Proteome of primary human umbilical vein endothelial cells after siRNA knockdown of EROS or RAC1

Primary human umbilical vein endothelial cells (HUVEC) were transfected with a control siRNA or with siRNA against EROS (CYBC1) or RAC1, and whole-cell proteins were measured by label-free LC-MS/MS. EROS is an endoplasmic reticulum protein needed for stable expression of the NOX2 (CYBB)–p22phox NADPH oxidase complex, a source of reactive oxygen species. RAC1 is a small GTPase that, among its many roles, activates NOX2. Comparing the two knockdowns shows which changes are shared by loss of a protein needed to make the oxidase and loss of its activator.

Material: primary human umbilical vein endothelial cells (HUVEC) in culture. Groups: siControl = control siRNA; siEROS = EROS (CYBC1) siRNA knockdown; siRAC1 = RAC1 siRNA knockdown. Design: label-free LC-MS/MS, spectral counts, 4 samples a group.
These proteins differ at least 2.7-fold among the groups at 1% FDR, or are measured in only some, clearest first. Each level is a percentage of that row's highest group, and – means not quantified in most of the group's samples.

| gene name | protein id | protein name | siControl | siEROS | siRAC1 |
| --- | --- | --- | --- | --- | --- |
| RNF213 | Q63HN8 | E3 ubiquitin-protein ligase RNF213 | 10 | 100 | 9 |
| STAT1 | P42224 | Signal transducer and activator of transcription 1-alpha/beta | 13 | 100 | 8 |
| MCAM | P43121 | Cell surface glycoprotein MUC18 | 23 | 100 | 89 |
| PLOD2 | O00469 | Procollagen-lysine,2-oxoglutarate 5-dioxygenase 2 | 80 | 100 | 35 |
| HMOX1 | P09601 | Heme oxygenase 1 | 32 | 47 | 100 |
| ZNF185 | O15231 | Zinc finger protein 185 | 35 | 92 | 100 |

Few proteins pass the test for a difference between the three groups. STAT1 and RNF213, both interferon-inducible, peak after EROS knockdown at roughly eight to ten times the control level, which could reflect an innate immune response to the transfected siRNA rather than loss of EROS itself. HMOX1, an oxidative-stress–responsive enzyme, is highest after RAC1 knockdown; the levels come from spectral counts, so changes in low-abundance proteins are coarse.